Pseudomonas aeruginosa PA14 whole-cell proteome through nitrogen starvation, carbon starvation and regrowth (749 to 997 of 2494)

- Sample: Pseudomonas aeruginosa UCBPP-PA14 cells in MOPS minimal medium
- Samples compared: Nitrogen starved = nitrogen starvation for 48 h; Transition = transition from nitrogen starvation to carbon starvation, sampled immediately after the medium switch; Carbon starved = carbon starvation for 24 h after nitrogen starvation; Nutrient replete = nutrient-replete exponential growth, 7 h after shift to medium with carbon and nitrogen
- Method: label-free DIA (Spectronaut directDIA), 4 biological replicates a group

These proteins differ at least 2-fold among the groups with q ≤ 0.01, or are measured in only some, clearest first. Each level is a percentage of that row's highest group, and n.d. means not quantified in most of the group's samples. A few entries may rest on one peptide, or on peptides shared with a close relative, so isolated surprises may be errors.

| Symbol | Accession | Protein | Nitrogen starved | Transition | Carbon starved | Nutrient replete |
| --- | --- | --- | --- | --- | --- | --- |
| PA14_64440 | Q02FE6 | Oxaloacetate decarboxylase | 23 | 24 | 22 | 100 |
| rplD | Q02T79 | Large ribosomal subunit protein uL4 | 24 | 24 | 25 | 100 |
| pagL | A0A0H2ZHM8 | Lipid A deacylase | 89 | 92 | 100 | 25 |
| PA14_13710 | A0A0H2ZFE8 | Multidrug transporter | 98 | 87 | 100 | 23 |
| pqqD | Q02LD5 | PqqA binding protein | 61 | 99 | 100 | 10 |
| glyA1 | A0A0H2ZIF8 | Serine hydroxymethyltransferase | 100 | 82 | 70 | 16 |
| PA14_08050 | A0A0H2ZLD7 | Putative tail fiber protein | 2 | n.d. | n.d. | 100 |
| PA14_59590 | A0A0H2ZGY9 | DUF4440 domain-containing protein | 4 | 8 | n.d. | 100 |
| cobP | A0A0H2Z840 | Bifunctional adenosylcobalamin biosynthesis protein | 23 | 20 | 20 | 100 |
| PA14_11370 | A0A0H2ZFU7 | Putative lipoprotein | 44 | 44 | 16 | 100 |
| PA14_01810 | A0A0H2ZJ83 | 2-oxoglutarate dioxygenase (ethylene-forming) | 100 | 51 | 12 | 9 |
| PA14_32190 | A0A0H2ZBS4 | Putative transcriptional regulator | 100 | 34 | 5 | n.d. |
| PA14_05820 | A0A0H2ZK81 | Putative acyl-CoA transferase | 100 | 87 | 95 | 25 |
| gcd | A0A0H2ZB70 | Glucose dehydrogenase | 90 | 84 | 100 | 23 |
| PA14_53850 | A0A0H2Z6W7 | Probable oxidoreductase | 79 | 82 | 100 | 24 |
| recF | Q02V78 | DNA replication and repair protein RecF | 21 | 18 | 20 | 100 |
| glcD | A0A0H2ZJ70 | Glycolate oxidase subunit GlcD | 79 | 60 | 100 | 7 |
| PA14_51860 | A0A0H2Z765 | HIT domain-containing protein | 77 | 75 | 100 | 23 |
| PA14_15840 | A0A0H2ZF55 | YkuD domain-containing protein | 27 | 50 | 18 | 100 |
| PA14_53670 | A0A0H2Z6R8 | HNH domain-containing protein | n.d. | 4 | n.d. | 100 |
| yqjE | A0A0H2ZD19 | Putative membrane protein | 72 | 76 | 100 | 12 |
| trpB | A0A0H2ZK36 | Tryptophan synthase beta chain | 25 | 34 | 35 | 100 |
| carA | A0A0H2ZHP2 | Carbamoyl-phosphate synthase small chain | 27 | 27 | 27 | 100 |
| lysC | A0A0H2Z678 | Aspartokinase | 26 | 28 | 32 | 100 |
| algP | A0A0H2ZIW7 | Alginate regulatory protein AlgP | 79 | 93 | 100 | 20 |
| yfdC | A0A0H2ZCP0 | Putative transporter, formate/nitrite transporter family | 61 | 86 | 100 | 9 |
| pchH | A0A0H2ZF78 | Putative ATP-binding component of ABC transporter | 100 | 93 | 87 | 8 |
| PA14_09370 | A0A0H2ZG59 | Putative membrane protein | 100 | 92 | 74 | 4 |
| PA14_37550 | A0A0H2ZAJ5 | Putative ring-hydroxylating dioxygenase small subunit | 100 | 27 | 9 | 18 |
| mocA | A0A0H2ZEY8 | Putative oxidoreductase | 86 | 92 | 100 | 23 |
| PA14_16190 | A0A0H2ZEZ3 | AAA family ATPase | 20 | 21 | 23 | 100 |
| PA14_27675 | A0A0H2ZM08 | Uncharacterized protein | 100 | 66 | 82 | 4 |
| rplA | Q02T90 | Large ribosomal subunit protein uL1 | 21 | 22 | 22 | 100 |
| gltG | A0A0H2ZDQ4 | Putative permease of ABC sugar transporter | 89 | 100 | 80 | 11 |
| surE | Q02R97 | 5'-nucleotidase SurE | 22 | 22 | 26 | 100 |
| PA14_70070 | A0A0H2ZJ27 | DctA-YdbH domain-containing protein | 100 | 85 | 91 | 21 |
| PA14_36500 | A0A0H2ZAS1 | Putative cellulase | 90 | 100 | 54 | 12 |
| PA14_50620 | A0A0H2Z7U4 | DUF488 domain-containing protein | 57 | 77 | 100 | 14 |
| PA14_53150 | A0A0H2Z7I4 | Probable ATP-binding/permease fusion ABC transporter | 14 | 18 | 9 | 100 |
| gapA | A0A0H2ZDK8 | Glyceraldehyde-3-phosphate dehydrogenase | 37 | 85 | 100 | 21 |
| bfrB | A0A0H2ZEH2 | Bacterioferritin | 100 | 30 | 58 | 16 |
| PA14_53230 | A0A0H2Z6V6 | Probable oxidoreductase | 94 | 94 | 100 | 21 |
| PA14_14900 | A0A0H2ZE27 | Ancillary SecYEG translocon subunit | 21 | 23 | 22 | 100 |
| PA14_10380 | A0A0H2ZFV7 | Uncharacterized protein | 18 | 16 | 11 | 100 |
| orfH | A0A0H2ZDN3 | UDP-N-acetyl-D-mannosaminuronate dehydrogenase | 30 | 28 | 27 | 100 |
| PA14_28210 | A0A0H2ZCC1 | Uncharacterized protein | 23 | 12 | n.d. | 100 |
| rpmF | Q02PD3 | Large ribosomal subunit protein bL32 | 20 | 23 | 22 | 100 |
| PA14_05060 | A0A0H2ZK38 | DUF4426 domain-containing protein | 80 | 81 | 100 | 21 |
| PA14_59550 | A0A0H2ZHE4 | Uncharacterized protein | 17 | 29 | 10 | 100 |
| PA14_21490 | A0A0H2ZE21 | DUF2235 domain-containing protein | 92 | 100 | 73 | 18 |
| PA14_29690 | A0A0H2ZAZ9 | Patatin-like phospholipase family protein | 18 | 13 | 6 | 100 |
| yycJ | A0A0H2Z7L3 | Putative metal-dependent hydrolase | n.d. | 3 | n.d. | 100 |
| glnK | A0A0H2ZJ10 | Nitrogen regulatory protein PII | 69 | 90 | 100 | 16 |
| carB | A0A0H2ZHT6 | Carbamoyl-phosphate synthase large chain | 28 | 29 | 31 | 100 |
| pobA | A0A0H2ZKQ9 | p-hydroxybenzoate hydroxylase | 21 | 15 | 12 | 100 |
| PA14_30430 | A0A0H2ZC53 | Thiosulfate sulfurtransferase | 24 | 24 | 14 | 100 |
| PA14_14140 | A0A0H2ZFB8 | Glutathione S-transferase family protein | 81 | 94 | 100 | 20 |
| gnd | A0A0H2ZB46 | Gluconate dehydrogenase | 93 | 100 | 85 | 18 |
| PA14_66760 | A0A0H2ZIQ4 | Putative cell division protein | 22 | 27 | 21 | 100 |
| PA14_03560 | A0A0H2ZK91 | Secreted protein | 39 | 93 | 100 | 13 |
| PA14_28600 | A0A0H2ZC90 | DUF3509 domain-containing protein | 7 | n.d. | n.d. | 100 |
| proX | A0A0H2ZII9 | Putative binding protein component of ABC transporter | 99 | 94 | 100 | 11 |
| flhB | A0A0H2Z8F1 | Flagellar biosynthetic protein FlhB | 69 | 76 | 100 | 16 |
| lipB | Q02SG4 | Octanoyltransferase | 28 | 30 | 16 | 100 |
| PA14_30820 | A0A0H2ZBX1 | Putative methyl-accepting chemotaxis transducer | 100 | 91 | 70 | 15 |
| purH | Q02FG6 | Bifunctional purine biosynthesis protein PurH | 27 | 28 | 29 | 100 |
| rubB | A0A0H2ZI97 | Putative rubredoxin reductase | 23 | 22 | 25 | 100 |
| PA14_29575 | A0A0H2ZM39 | Transmembrane protein | 88 | 100 | 85 | 11 |
| PA14_28520 | A0A0H2ZCJ3 | Uncharacterized protein | 100 | 90 | 10 | n.d. |
| pauA | A0A0H2Z6H6 | Pimeloyl-CoA synthetase | 19 | 19 | 12 | 100 |
| purD | A0A0H2ZI48 | Phosphoribosylamine--glycine ligase | 29 | 32 | 33 | 100 |
| PA14_42830 | A0A0H2Z950 | Transmembrane protein | 56 | 74 | 100 | 12 |
| PA14_32290 | A0A0H2ZBS2 | Knr4/Smi1-like domain-containing protein | 13 | 14 | 12 | 100 |
| mdcE | A0A0H2ZKL8 | Malonate decarboxylase gamma subunit | 19 | 46 | 100 | 11 |
| atsA | A0A0H2ZJZ6 | Arylsulfatase | 12 | 19 | 6 | 100 |
| PA14_46650 | A0A0H2Z8R7 | Putative transmembrane sensor | 16 | 19 | 15 | 100 |
| PA14_72870 | A0A0H2ZJW3 | Putative glutamate-1-semialdehyde aminotransferase | 74 | 77 | 100 | 23 |
| prs | A0A0H2ZHV4 | Ribose-phosphate pyrophosphokinase | 29 | 27 | 29 | 100 |
| deaD | A0A0H2ZCI6 | ATP-dependent RNA helicase DeaD | 27 | 32 | 30 | 100 |
| mdcD | A0A0H2ZKC6 | Malonate decarboxylase beta subunit | 19 | 44 | 100 | 9 |
| PA14_05400 | A0A0H2ZKW7 | Probable methylesterase | 17 | 25 | 18 | 100 |
| PA14_28380 | A0A0H2ZBA1 | Cupin_3 domain-containing protein | 96 | 94 | 100 | 22 |
| PA14_43900 | A0A0H2Z8X4 | Lipoprotein | 36 | 67 | 100 | 4 |
| PA14_09380 | A0A0H2ZF74 | Putative transporter | 100 | 85 | 71 | 9 |
| yhdG | A0A0H2ZHW5 | tRNA-dihydrouridine synthase B | 13 | 36 | 7 | 100 |
| PA14_40050 | A0A0H2Z9S7 | N-acetyltransferase domain-containing protein | 3 | 13 | 3 | 100 |
| bdhA | A0A0H2ZA47 | 3-hydroxybutyrate dehydrogenase | 100 | 82 | 91 | 15 |
| PA14_24330 | A0A0H2ZDB4 | Putative export protein | 44 | 95 | 100 | 25 |
| rplN | Q02T70 | Large ribosomal subunit protein uL14 | 27 | 28 | 29 | 100 |
| greA | A0A0H2ZHW6 | Transcription elongation factor GreA | 30 | 31 | 28 | 100 |
| PA14_44640 | A0A0H2Z8N9 | PBPb domain-containing protein | 100 | 98 | 88 | 20 |
| PA14_49960 | A0A0H2Z6V1 | LprI domain-containing protein | 100 | 96 | 89 | 17 |
| exaC | A0A0H2Z939 | NAD+ dependent acetaldehyde dehydrogenase | 25 | 62 | 100 | 23 |
| PA14_03470 | A0A0H2ZKK6 | Putative response regulator | 35 | 26 | 16 | 100 |
| rpmE | Q02EW8 | Large ribosomal subunit protein bL31 | 19 | 18 | 17 | 100 |
| PA14_34250 | A0A0H2ZBC2 | Putative glycerophosphoryl diester phosphodiesterase | 22 | 22 | 23 | 100 |
| PA14_40560 | A0A0H2Z9M7 | DUF3509 domain-containing protein | 100 | 13 | 35 | 37 |
| cioB | A0A0H2ZFJ7 | CioB, cyanide insensitive terminal oxidase | 44 | 48 | 100 | 11 |
| PA14_41450 | A0A0H2Z9N6 | DUF1289 domain-containing protein | 29 | 22 | 15 | 100 |
| PA14_11170 | A0A0H2ZFX3 | Class I SAM-dependent methyltransferase | 33 | 36 | 4 | 100 |
| hom | A0A0H2ZF44 | Homoserine dehydrogenase | 28 | 26 | 28 | 100 |
| PA14_55900 | A0A0H2ZFB7 | Putative pilus assembly protein | 40 | 100 | 11 | n.d. |
| zwf | A0A0H2ZDP9 | Glucose-6-phosphate 1-dehydrogenase | 87 | 92 | 100 | 24 |
| fliF | A0A0H2Z6T6 | Flagellar M-ring protein | 40 | 25 | 18 | 100 |
| PA14_64400 | A0A0H2ZH39 | Uncharacterized protein | 23 | 20 | 23 | 100 |
| psiF | A0A0H2ZH44 | Putative phosphate starvation-inducible protein | 77 | 90 | 100 | 15 |
| PA14_39100 | A0A0H2ZA53 | Putative 5-carboxymethyl-2-hydroxymuconate isomerase | 14 | 24 | 25 | 100 |
| PA14_47550 | A0A0H2Z792 | Glutathione peroxidase | 100 | 98 | 75 | 26 |
| rpsR | Q02F84 | Small ribosomal subunit protein bS18 | 26 | 27 | 28 | 100 |
| PA14_68470 | A0A0H2ZIZ8 | Carbon storage regulator | 6 | 6 | n.d. | 100 |
| rpsD | Q02T56 | Small ribosomal subunit protein uS4 | 27 | 25 | 27 | 100 |
| PA14_58080 | A0A0H2ZFR8 | Putative carbon-nitrogen hydrolase | 99 | 93 | 100 | 27 |
| PA14_68490 | A0A0H2ZIQ7 | Putative thioesterase | 27 | 85 | 100 | 11 |
| coIII | A0A0H2ZJT6 | Cytochrome aa3 subunit 3 | 77 | 86 | 100 | 9 |
| PA14_30070 | A0A0H2ZC71 | Putative secretion system protein | 96 | 100 | 74 | 24 |
| rpsJ | Q02T81 | Small ribosomal subunit protein uS10 | 23 | 27 | 28 | 100 |
| fliS | A0A0H2Z6T1 | Flagellar secretion chaperone FliS | 58 | 49 | 18 | 100 |
| yhjG | A0A0H2ZH47 | Putative exported protein | 100 | 93 | 100 | 23 |
| PA14_65060 | A0A0H2ZI70 | Alpha-E domain-containing protein | 98 | 96 | 100 | 22 |
| PA14_62690 | A0A0H2ZHN3 | BON domain-containing protein | 85 | 100 | 98 | 15 |
| gph | A0A0H2ZKK7 | Phosphoglycolate phosphatase | 15 | 14 | 12 | 100 |
| PA14_56990 | A0A0H2ZFJ4 | Chromosome partitioning protein ParB | 89 | 100 | 49 | 23 |
| clpX | Q02KU5 | ATP-dependent Clp protease ATP-binding subunit ClpX | 29 | 35 | 43 | 100 |
| hutU | Q02ER6 | Urocanate hydratase | 100 | 79 | 83 | 13 |
| rplV | Q02T75 | Large ribosomal subunit protein uL22 | 23 | 25 | 26 | 100 |
| aldG | A0A0H2ZB67 | Putative oxidoreductase | 79 | 91 | 100 | 22 |
| opdH | A0A0H2Z6S7 | Probable porin | 85 | 92 | 100 | 18 |
| fabD | A0A0H2ZBT9 | Malonyl CoA-acyl carrier protein transacylase | 29 | 25 | 28 | 100 |
| PA14_00570 | A0A0H2ZK49 | Curli production assembly/transport component CsgG | 10 | 9 | 10 | 100 |
| PA14_35300 | A0A0H2ZB37 | Gluconate 2-dehydrogenase subunit 3 family protein | 94 | 100 | 83 | 17 |
| PA14_47440 | A0A0H2Z856 | Putative 2-hydroxyacid dehydrogenase | 68 | 74 | 100 | 23 |
| PA14_32630 | A0A0H2ZBM5 | Probable cytochrome P450 | 86 | 100 | 39 | 10 |
| PA14_61430 | A0A0H2ZHD3 | Aminopeptidase | 21 | 29 | 31 | 100 |
| pqqB | Q02LD3 | Coenzyme PQQ synthesis protein B | 40 | 93 | 100 | 19 |
| PA14_20840 | A0A0H2ZCT4 | DUF2804 domain-containing protein | 100 | 91 | 95 | 21 |
| PA14_12890 | A0A0H2ZFL9 | Possible phosphatase/hydrolase | 23 | 28 | 22 | 100 |
| PA14_60520 | A0A0H2ZHD5 | Cation transporter | 6 | 23 | 100 | n.d. |
| algE | A0A0H2ZEK1 | Alginate production outer membrane protein AlgE | 100 | 89 | 98 | 13 |
| hslU | Q02EW3 | ATP-dependent protease ATPase subunit HslU | 23 | 24 | 26 | 100 |
| rpoC | Q02T86 | DNA-directed RNA polymerase subunit beta' | 33 | 31 | 31 | 100 |
| phhA | A0A0H2Z794 | Phe-4-monooxygenase | 23 | 14 | 100 | 7 |
| migA | A0A0H2Z5T9 | Probable glycosyl transferase | 10 | 23 | 4 | 100 |
| PA14_11490 | A0A0H2ZEN4 | TIGR02281 family clan AA aspartic protease | 32 | 36 | 16 | 100 |
| PA14_31050 | A0A0H2ZAN3 | Peptidase_M48 domain-containing protein | n.d. | 4 | n.d. | 100 |
| PA14_38880 | A0A0H2ZAC5 | Pentapeptide repeat-containing protein | 8 | 100 | 24 | 6 |
| argG | Q02QZ6 | Argininosuccinate synthase | 25 | 24 | 25 | 100 |
| PA14_53580 | A0A0H2Z6Y3 | Uncharacterized protein | 9 | 6 | n.d. | 100 |
| PA14_24210 | A0A0H2ZD60 | DUF1853 family protein | 94 | 100 | 94 | 15 |
| PA14_65820 | A0A0H2ZIK0 | Putative acyl-CoA dehydrogenase | 9 | 41 | 5 | 100 |
| pchI | A0A0H2ZGC6 | Putative ATP-binding component of ABC transporter | 100 | 76 | 77 | 8 |
| PA14_67370 | A0A0H2ZIT6 | Putative ABC-type phosphate/phosphonate transport system, periplasmic component | 88 | 93 | 100 | 12 |
| PA14_35810 | A0A0H2ZAX7 | Phage Gp37/Gp68 family protein | 42 | 38 | 21 | 100 |
| yqjG | A0A0H2ZC02 | Putative glutathione S-transferase | 94 | 81 | 100 | 15 |
| rpoB | Q02T87 | DNA-directed RNA polymerase subunit beta | 30 | 28 | 28 | 100 |
| azu | A0A0H2ZI65 | Azurin | 100 | 88 | 85 | 19 |
| truB | Q02FT0 | tRNA pseudouridine synthase B | 27 | 27 | 28 | 100 |
| pilG | A0A0H2ZL28 | Type IV pili response regulator PilG | 31 | 37 | 38 | 100 |
| PA14_07870 | A0A0H2ZLM1 | Putative binding protein component of ABC transporter | 98 | 98 | 100 | 30 |
| typA | A0A0H2ZIV2 | 50S ribosomal subunit assembly factor BipA | 28 | 27 | 28 | 100 |
| eno | Q02RA7 | Enolase | 33 | 32 | 36 | 100 |
| czcB | A0A0H2ZBS0 | Cobalt/zinc/cadmium efflux RND transporter, membrane fusion protein, CzcB famil | 5 | 7 | 3 | 100 |
| PA14_30100 | A0A0H2ZC08 | JmjC domain-containing protein | 23 | 26 | 25 | 100 |
| dadA | A0A0H2ZJB9 | D-amino acid dehydrogenase | 76 | 76 | 100 | 21 |
| PA14_61000 | A0A0H2ZHG5 | CopD domain-containing protein | 86 | 92 | 100 | 12 |
| PA14_57140 | A0A0H2ZGN4 | Putative two-component response regulator | 11 | 12 | 16 | 100 |
| PA14_72430 | A0A0H2ZJS6 | Putative hydrolase | 85 | 73 | 100 | 20 |
| dtd | A0A0H2ZHA8 | Deoxycytidine triphosphate deaminase | 24 | 23 | 26 | 100 |
| rpsK | Q02T57 | Small ribosomal subunit protein uS11 | 26 | 24 | 24 | 100 |
| yfbQ | A0A0H2ZCH6 | Putative aminotransferase | 25 | 26 | 28 | 100 |
| adk | Q02RF8 | Adenylate kinase | 29 | 36 | 38 | 100 |
| PA14_39390 | A0A0H2Z907 | Ribosomal protein S6 modification enzyme | 97 | 92 | 100 | 26 |
| yieF | A0A0H2Z841 | Putative oxidoreductase | 86 | 84 | 100 | 29 |
| leuD | Q02PT3 | 3-isopropylmalate dehydratase small subunit | 30 | 30 | 29 | 100 |
| ampC | A0A0H2ZG46 | Beta-lactamase | 13 | 13 | 5 | 100 |
| PA14_21000 | A0A0H2ZE28 | Condensation domain-containing protein | 99 | 100 | 67 | 16 |
| PA14_21840 | A0A0H2ZDW7 | Putative periplasmic binding protein | 86 | 100 | 95 | 20 |
| PA14_02270 | A0A0H2ZKB6 | Putative chemotaxis transducer | 100 | 86 | 81 | 19 |
| metK | Q02TL9 | S-adenosylmethionine synthase | 25 | 34 | 43 | 100 |
| PA14_15120 | A0A0H2ZEY0 | Putative membrane or periplasmic protein | 65 | 89 | 100 | 10 |
| lasI | A0A0H2Z8S3 | Acyl-homoserine-lactone synthase | 100 | 96 | 19 | 66 |
| apbE | A0A0H2ZBV4 | FAD:protein FMN transferase | 53 | 52 | 20 | 100 |
| rplM | Q02H07 | Large ribosomal subunit protein uL13 | 24 | 24 | 26 | 100 |
| rpsN | Q02T67 | Small ribosomal subunit protein uS14 | 26 | 26 | 27 | 100 |
| PA14_20600 | A0A0H2ZE34 | DUF3313 domain-containing protein | 48 | 50 | 21 | 100 |
| fecA | A0A0H2ZFH9 | Fe(III) dicitrate transport protein FecA | 100 | 86 | 94 | 22 |
| PA14_71030 | A0A0H2ZJH0 | Putative glycine betaine/L-proline ABC transporter, periplasmic component | 85 | 98 | 100 | 25 |
| nqrC | A0A0H2ZCY5 | Na(+)-translocating NADH-quinone reductase subunit C | 30 | 27 | 23 | 100 |
| PA14_61960 | A0A0H2ZHP0 | Uncharacterized protein | 16 | 19 | 15 | 100 |
| PA14_72940 | A0A0H2ZJI3 | Putative sodium/proton antiporter | 75 | 83 | 100 | 22 |
| rplJ | Q02T89 | Large ribosomal subunit protein uL10 | 25 | 27 | 29 | 100 |
| PA14_02980 | A0A0H2ZKH7 | Putative outer membrane porin | n.d. | 6 | 8 | 100 |
| yhiN | A0A0H2ZKU8 | Putative periplasmic protein | 20 | 21 | 20 | 100 |
| cobM | A0A0H2ZD41 | Precorrin-3 methylase | 19 | 22 | 21 | 100 |
| yafV | A0A0H2ZFB9 | Putative amidohydrolase | 76 | 87 | 100 | 26 |
| glmS | A0A0H2ZJZ3 | Glutamine--fructose-6-phosphate aminotransferase [isomerizing] | 31 | 28 | 30 | 100 |
| cobN | A0A0H2ZD16 | Cobalamin biosynthetic protein CobN | 20 | 21 | 11 | 100 |
| lap | Q02PA2 | Aminopeptidase | 100 | 76 | 69 | 5 |
| pcoB | A0A0H2ZAK5 | Copper resistance protein B | 19 | 17 | 19 | 100 |
| PA14_10130 | A0A0H2ZG49 | Putative short-chain dehydrogenase | 91 | 97 | 100 | 14 |
| dgt | A0A0H2Z7X2 | Probable deoxyguanosinetriphosphate triphosphohydrolase | 96 | 97 | 100 | 27 |
| hepA | A0A0H2ZCQ4 | RNA polymerase-associated protein RapA | 31 | 29 | 31 | 100 |
| PA14_73090 | A0A0H2ZJQ5 | Putative beta-lactamase | 15 | 15 | 17 | 100 |
| rpsB | Q02RC8 | Small ribosomal subunit protein uS2 | 25 | 25 | 24 | 100 |
| algZ | A0A0H2ZEB1 | DNA binding-protein | 60 | 74 | 100 | 25 |
| PA14_26310 | A0A0H2ZCZ3 | Putative short-chain dehydrogenase | 81 | 85 | 100 | 22 |
| PA14_28770 | A0A0H2ZCG9 | Shedu protein SduA C-terminal domain-containing protein | 21 | 30 | 9 | 100 |
| nirD | A0A0H2Z9F4 | Assimilatory nitrite reductase small subunit | 100 | 31 | 6 | n.d. |
| PA14_67820 | A0A0H2ZIW6 | Putative divergent polysaccharide deacetylas | 25 | 28 | 32 | 100 |
| putA | A0A0H2Z6N1 | Bifunctional protein PutA | 100 | 86 | 79 | 27 |
| PA14_12530 | A0A0H2ZFT3 | Lactamase_B domain-containing protein | 88 | 76 | 100 | 27 |
| PA14_51200 | A0A0H2Z7B4 | ChsH2 C-terminal OB-fold domain-containing protein | 11 | 18 | 18 | 100 |
| PA14_29150 | A0A0H2ZCF9 | CENP-V/GFA domain-containing protein | 100 | 100 | 97 | 14 |
| PA14_11480 | A0A0H2ZFL8 | PBPb domain-containing protein | 71 | 85 | 100 | 23 |
| flhA | A0A0H2Z8U3 | Flagellar biosynthesis protein FlhA | 29 | 15 | 13 | 100 |
| PA14_62420 | A0A0H2ZGS5 | Putative zinc metallopeptidase | 94 | 87 | 100 | 23 |
| PA14_19480 | A0A0H2ZEC7 | DUF6316 domain-containing protein | 32 | 45 | 100 | n.d. |
| PA14_32370 | A0A0H2ZBQ9 | Putative DNA damage-inducible protein | 10 | 11 | 6 | 100 |
| metE | Q02L76 | 5-methyltetrahydropteroyltriglutamate--homocysteine methyltransferase | 6 | 10 | 7 | 100 |
| ppiC2 | A0A0H2ZG60 | Peptidyl-prolyl cis-trans isomerase C2 | 46 | 54 | 26 | 100 |
| PA14_24310 | A0A0H2ZDD6 | Putative BNR/Asp-box repeat protein | 35 | 89 | 100 | 18 |
| purB | A0A0H2ZAX4 | Adenylosuccinate lyase | 29 | 31 | 35 | 100 |
| dxr | Q02RC2 | 1-deoxy-D-xylulose 5-phosphate reductoisomerase | 25 | 30 | 30 | 100 |
| PA14_38090 | A0A0H2Z985 | Putative pseudouridylate synthase | n.d. | 5 | n.d. | 100 |
| PA14_70580 | A0A0H2ZJG3 | Putative signal transduction protein | 54 | 64 | 100 | 28 |
| icsA | A0A0H2ZE32 | Iron-binding protein IscA | 24 | 27 | 34 | 100 |
| exsA | A0A0H2Z9N8 | Transcriptional regulator ExsA | 7 | 7 | n.d. | 100 |
| ilvA2 | A0A0H2Z8R2 | L-threonine dehydratase | 30 | 28 | 31 | 100 |
| PA14_44880 | A0A0H2Z974 | Putative membrane protein | 27 | 32 | 11 | 100 |
| catB | A0A0H2ZBJ5 | Muconate cycloisomerase I | 100 | 63 | 22 | 11 |
| PA14_09630 | A0A0H2ZG42 | Putative acyl-CoA dehydrogenase | 80 | 95 | 100 | 28 |
| phzB1 | A0A0H2ZGA6 | Probable phenazine biosynthesis protein | 100 | 69 | 51 | 6 |
| glcE | A0A0H2ZIA2 | Glycolate oxidase subunit GlcE | 78 | 92 | 100 | 11 |
| edaA | A0A0H2ZCB4 | 2-dehydro-3-deoxy-phosphogluconate aldolase | 75 | 82 | 100 | 25 |
| PA14_37530 | A0A0H2ZAG5 | Putative hydrolase | 100 | 93 | 73 | 16 |
| PA14_44580 | A0A0H2Z918 | CbrC family protein | 11 | 14 | n.d. | 100 |
| PA14_42840 | A0A0H2Z9K6 | Smr domain-containing protein | 6 | 6 | n.d. | 100 |
| rmlA | A0A0H2ZIM7 | Glucose-1-phosphate thymidylyltransferase | 93 | 88 | 100 | 26 |
| PA14_04160 | A0A0H2ZKP7 | Putatitve transcriptional regulator | 28 | 32 | 27 | 100 |
| PA14_36180 | A0A0H2ZAU6 | Putative transcriptional regulator, LysR family | 97 | 85 | 100 | 24 |
| PA14_49990 | A0A0H2Z7M0 | Transcriptional regulator SutA RNAP-binding domain-containing protein | 15 | 50 | 20 | 100 |
| cyaB | A0A0H2ZCE6 | CyaB | 23 | 27 | 13 | 100 |
| mscL | Q02G63 | Large-conductance mechanosensitive channel | 71 | 88 | 100 | 14 |
| phhC | A0A0H2Z637 | Aminotransferase | 100 | 83 | 89 | 26 |
| PA14_21940 | A0A0H2ZDV7 | Alkaline phosphatase family protein | 100 | 64 | 96 | 10 |
| pqqE | Q02LD6 | PqqA peptide cyclase | 49 | 100 | 24 | 9 |
| PA14_28340 | A0A0H2ZCM5 | Putative peroxidase | 23 | 31 | 37 | 100 |
| PA14_32950 | A0A0H2ZBL3 | Amidohydro_3 domain-containing protein | 100 | 81 | 80 | 16 |
| yciB | Q02Q08 | Inner membrane-spanning protein YciB | 9 | 10 | 3 | 100 |
| hscA | Q02RW4 | Chaperone protein HscA homolog | 34 | 33 | 34 | 100 |